# Protein levels in mouse brown adipose tissue across diet and SLC35A4-MP genotype

Brown adipose tissue was collected from wild-type mice and from mice lacking SLC35A4-MP, either on chow or after 12 weeks of high-fat diet. SLC35A4-MP is a mitochondrial microprotein translated from an upstream open reading frame in the Slc35a4 transcript. Chronic high-fat feeding loads brown fat with dietary lipid and changes how it makes and burns fatty acids.

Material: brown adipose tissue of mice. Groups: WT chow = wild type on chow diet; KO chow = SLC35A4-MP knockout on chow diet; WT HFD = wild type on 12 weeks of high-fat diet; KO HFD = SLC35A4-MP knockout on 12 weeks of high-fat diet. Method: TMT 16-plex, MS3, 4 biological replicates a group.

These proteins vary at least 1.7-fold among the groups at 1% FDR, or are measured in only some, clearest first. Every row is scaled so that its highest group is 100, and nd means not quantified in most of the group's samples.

gene_name,protein,WT chow,KO chow,WT HFD,KO HFD
Perm1,PGC-1 and ERR-induced regulator in muscle protein 1,10,17,100,75
Ech1,"Delta(3,5)-Delta(2,4)-dienoyl-CoA isomerase, mitochondrial",28,40,100,80
Ppif,"Peptidyl-prolyl cis-trans isomerase F, mitochondrial",29,39,100,93
Plin5,Perilipin-5,28,31,100,83
Fabp3,"Fatty acid-binding protein, heart",25,59,100,89
Scd1,Acyl-CoA desaturase 1,100,61,22,16
Aacs,Acetoacetyl-CoA synthetase,100,88,25,24
Me1,NADP-dependent malic enzyme,100,64,16,23
Timm8a1,Mitochondrial import inner membrane translocase subunit Tim8 A,32,54,100,96
Ndufaf8,NADH dehydrogenase [ubiquinone] 1 alpha subcomplex assembly factor 8,25,47,100,95
Gk,Glycerol kinase,31,43,100,97
Acly,ATP-citrate synthase,100,89,21,28
Acaca,Acetyl-CoA carboxylase 1,100,95,27,35
Mrps18b,Small ribosomal subunit protein mS40,33,49,100,97
Fasn,Fatty acid synthase,100,93,27,30
Iscu,Iron-sulfur cluster assembly enzyme ISCU,34,53,100,86
Cd151,CD151 antigen,26,54,82,100
Prdx6b,Peroxiredoxin-6,36,41,75,100
Acss2,"Acetyl-coenzyme A synthetase, cytoplasmic",100,82,29,27
Gykl1,Glycerol kinase,36,33,100,95
Ctsz,Cathepsin Z,34,37,100,91
Sncg,Gamma-synuclein,22,26,43,100
Slc25a42,Mitochondrial coenzyme A transporter SLC25A42,33,48,100,72
Ethe1,"Persulfide dioxygenase ETHE1, mitochondrial",37,47,100,82
Pnpt1,"Polyribonucleotide nucleotidyltransferase 1, mitochondrial",42,56,100,93
Icam1,Intercellular adhesion molecule 1,41,33,52,100
Hk1,Hexokinase-1,34,43,56,100
Gmpr,GMP reductase 1,22,37,100,65
Stxbp2,Syntaxin-binding protein 2,100,57,23,26
Tha1,L-threonine aldolase,44,59,80,100
Lamtor2,Ragulator complex protein LAMTOR2,43,22,100,63
Etfdh,"Electron transfer flavoprotein-ubiquinone oxidoreductase, mitochondrial",45,56,100,81
Pygl,"Glycogen phosphorylase, liver form",100,91,36,37
Aldh3b2,Aldehyde dehydrogenase family 3 member B2,44,35,58,100
Mgll,Monoglyceride lipase,61,44,96,100
Psmd12,26S proteasome non-ATPase regulatory subunit 12,100,87,45,48
Comtd1,Catechol O-methyltransferase domain-containing protein 1,45,67,100,96
Tsfm,"Elongation factor Ts, mitochondrial",47,63,100,92
Thrsp,Thyroid hormone-inducible hepatic protein,100,80,38,36
Idh2,"Isocitrate dehydrogenase [NADP], mitochondrial",40,62,100,97
Mettl7a1,Methyltransferase-like 7A1,100,63,65,32
Atpaf2,ATP synthase mitochondrial F1 complex assembly factor 2,42,63,100,80
Acacb,Acetyl-CoA carboxylase 2,98,100,44,45
Cenpv,Centromere protein V,100,92,71,42
Napepld,N-acyl-phosphatidylethanolamine-hydrolyzing phospholipase D,48,61,99,100
Ucp1,Mitochondrial brown fat uncoupling protein 1,34,37,100,77
Taco1,Translational activator of cytochrome c oxidase 1,54,65,100,89
Aspn,Asporin,42,46,39,100
Hnrnpu,Heterogeneous nuclear ribonucleoprotein U,45,45,91,100
Echdc1,Ethylmalonyl-CoA decarboxylase,100,85,57,42
St13,Hsc70-interacting protein,48,45,79,100
Timm8a2,Putative mitochondrial import inner membrane translocase subunit Tim8 A-B,38,58,100,78
Isca1,"Iron-sulfur cluster assembly 1 homolog, mitochondrial",49,56,100,64
Stoml2,"Stomatin-like protein 2, mitochondrial",53,60,100,84
Stom,Stomatin,60,54,100,96
Rplp2-ps1,60S acidic ribosomal protein P2,100,83,61,55
Glul,Glutamine synthetase,100,69,53,41
Prdx6,Peroxiredoxin-6,54,63,92,100
Letmd1,LETM1 domain-containing protein 1,49,64,100,85
Cavin3,Caveolae-associated protein 3,43,35,44,100
Gfm1,"Elongation factor G, mitochondrial",55,62,100,80
Mrps7,Small ribosomal subunit protein uS7m,43,70,100,94
Acot6,Acyl-coenzyme A thioesterase 6,47,78,92,100
Coro1c,Coronin-1C,47,49,65,100
Mcee,"Methylmalonyl-CoA epimerase, mitochondrial",48,62,100,87
Arl8b,ADP-ribosylation factor-like protein 8B,100,50,99,76
Ddt,D-dopachrome decarboxylase,51,41,100,72
Ldhd,"Probable D-lactate dehydrogenase, mitochondrial",91,100,59,46
Timm9,Mitochondrial import inner membrane translocase subunit Tim9,55,73,100,93
Rpl19,Large ribosomal subunit protein eL19,100,79,71,54
Cox7a2,"Cytochrome c oxidase subunit 7A2, mitochondrial",100,90,51,41
H6pd,GDH/6PGL endoplasmic bifunctional protein,93,100,50,58
Samhd1,Deoxynucleoside triphosphate triphosphohydrolase SAMHD1,100,78,44,66
Comt,Catechol O-methyltransferase,100,78,39,52
Ndufaf2,NADH dehydrogenase [ubiquinone] 1 alpha subcomplex assembly factor 2,46,72,100,86
Apoa4,Apolipoprotein A-IV,52,45,73,100
Bckdha,"2-oxoisovalerate dehydrogenase subunit alpha, mitochondrial",53,63,100,82
Tapbp,Tapasin,88,74,52,100
Acot2,"Acyl-coenzyme A thioesterase 2, mitochondrial",54,84,98,100
Vwa8,von Willebrand factor A domain-containing protein 8,53,66,100,82
Fah,Fumarylacetoacetase,100,78,51,62
Nipsnap2,Protein NipSnap homolog 2,54,73,86,100
Plin3,Perilipin-3,100,84,51,50
Mdh2,"Malate dehydrogenase, mitochondrial",54,71,100,93
Ndufa1,NADH dehydrogenase [ubiquinone] 1 alpha subcomplex subunit 1,45,47,100,81
Psmb5,Proteasome subunit beta type-5,100,85,49,53
Tmlhe,"Trimethyllysine dioxygenase, mitochondrial",51,71,80,100
Rtcb,RNA-splicing ligase RtcB homolog,52,52,82,100
Naga,Alpha-N-acetylgalactosaminidase,100,71,62,44
Acot1,Acyl-coenzyme A thioesterase 1,55,85,97,100
Slc25a1,"Tricarboxylate transport protein, mitochondrial",100,97,52,68
Tpr,Nucleoprotein TPR,54,60,93,100
Timm50,Mitochondrial import inner membrane translocase subunit TIM50,55,63,100,83
Psmb7,Proteasome subunit beta type-7,100,95,57,59
Dlst,"Dihydrolipoyllysine-residue succinyltransferase component of 2-oxoglutarate dehydrogenase complex, mitochondrial",50,65,100,92
Mlycd,"Malonyl-CoA decarboxylase, mitochondrial",52,72,100,89
P01756,Ig heavy chain V region MOPC 104E,100,61,42,54
Pdk4,"[Pyruvate dehydrogenase (acetyl-transferring)] kinase isozyme 4, mitochondrial",49,69,100,90
Slc2a4,"Solute carrier family 2, facilitated glucose transporter member 4",100,89,56,52
Prxl2b,Prostamide/prostaglandin F synthase,47,53,69,100
Ahcyl1,S-adenosylhomocysteine hydrolase-like protein 1,100,93,70,57
Rpl28,Large ribosomal subunit protein eL28,48,44,100,100
Uqcrb,Cytochrome b-c1 complex subunit 7,53,72,100,80
Tkt,Transketolase,97,100,49,53
Rpl36,Large ribosomal subunit protein eL36,100,73,69,58
Hsd11b1,11-beta-hydroxysteroid dehydrogenase 1,89,100,50,57
Rmdn1,Regulator of microtubule dynamics protein 1,46,60,100,79
Ndufa7,NADH dehydrogenase [ubiquinone] 1 alpha subcomplex subunit 7,57,67,100,82
Ahcyl2,Putative adenosylhomocysteinase 3,100,93,66,56
Rpl35a,Large ribosomal subunit protein eL33,53,48,86,100
Acyp2,Acylphosphatase-2,57,67,100,84
Aldh1l1,Cytosolic 10-formyltetrahydrofolate dehydrogenase,100,69,56,56
Suclg1,"Succinate--CoA ligase [ADP/GDP-forming] subunit alpha, mitochondrial",50,75,100,81
Afg1l,AFG1-like ATPase,57,68,100,81
Canx,Calnexin,60,58,87,100
Tst,Thiosulfate sulfurtransferase,100,60,54,49
Maoa,Amine oxidase [flavin-containing] A,56,66,57,100
Slirp,"SRA stem-loop-interacting RNA-binding protein, mitochondrial",51,63,100,77
Pgrmc1,Membrane-associated progesterone receptor component 1,100,87,49,58
Fmo1,Flavin-containing monooxygenase 1,99,100,65,57
Cald1,Caldesmon 1,53,57,80,100
Rack1,Small ribosomal subunit protein RACK1,100,74,61,57
Apip,Methylthioribulose-1-phosphate dehydratase,100,72,60,56
Mavs,Mitochondrial antiviral-signaling protein,97,100,76,54
Itpr2,"Inositol 1,4,5-trisphosphate-gated calcium channel ITPR2",100,95,65,56
Rps28,Small ribosomal subunit protein eS28,77,53,76,100
Gcn1,Stalled ribosome sensor GCN1,100,92,57,50
Ciapin1,Anamorsin,93,100,59,51
Uck1,Uridine-cytidine kinase 1,100,91,80,57
Ftl1,Ferritin light chain 1,77,61,48,100
Etfa,"Electron transfer flavoprotein subunit alpha, mitochondrial",54,85,100,86
Rras,Ras-related protein R-Ras,100,84,49,55
Miga2,Mitoguardin 2,100,88,86,47
Prph,Peripherin,55,56,76,100
Hkdc1,Hexokinase HKDC1,49,53,63,100
Shmt1,"Serine hydroxymethyltransferase, cytosolic",82,100,74,52
H2-Q4,"Histocompatibility 2, Q region locus 4",100,83,55,86
Idh3b,Isocitrate dehydrogenase,50,71,100,91
Arl2,ADP-ribosylation factor-like protein 2,100,74,57,47
Nudt13,"NAD(P)H pyrophosphatase NUDT13, mitochondrial",55,87,99,100
Rps15,Small ribosomal subunit protein uS19,100,89,78,54
Phyh,"Phytanoyl-CoA dioxygenase, peroxisomal",100,90,75,50
Nampt,Nicotinamide phosphoribosyltransferase,100,94,74,56
Hsdl2,Hydroxysteroid dehydrogenase-like protein 2,49,60,100,84
Bckdhb,"2-oxoisovalerate dehydrogenase subunit beta, mitochondrial",52,56,100,75
Pdia4,Protein disulfide-isomerase A4,75,67,57,100
Isca2,"Iron-sulfur cluster assembly 2 homolog, mitochondrial",56,72,100,75
Rhog,Rho-related GTP-binding protein RhoG,62,57,80,100
H2-L,"H-2 class I histocompatibility antigen, L-D alpha chain",100,86,55,77
Taldo1,Transaldolase,100,83,70,54
Lcp1,Plastin-2,71,58,57,100
Tsnax,Translin-associated protein X,100,78,56,87
Ptgr2,Prostaglandin reductase 2,56,64,100,90
Ndufa3,NADH dehydrogenase [ubiquinone] 1 alpha subcomplex subunit 3,56,75,100,86
Scrn3,Secernin-3,100,93,61,54
Ssr3,Translocon-associated protein subunit gamma,100,91,55,59
Dglucy,"D-glutamate cyclase, mitochondrial",96,100,57,67
Akap12,A-kinase anchor protein 12,60,56,68,100
Acadvl,"Very long-chain specific acyl-CoA dehydrogenase, mitochondrial",56,64,100,75
Eif3g,Eukaryotic translation initiation factor 3 subunit G,100,100,57,74
Lmna,Prelamin-A/C,100,79,57,68
Nid2,Nidogen-2,66,65,58,100
Cox7c,"Cytochrome c oxidase subunit 7C, mitochondrial",100,85,57,67

De novo lipogenesis enzymes (Fasn, Acly, Acaca, Me1, Scd1, Acss2) are highest in the chow groups and fall sharply in both high-fat groups. Fatty acid uptake and oxidation proteins (Fabp3, Plin5, Ech1) and several mitochondrial assembly and import factors peak in high-fat-fed wild-type tissue. This mirrors the switch from making fat to oxidizing supplied fat.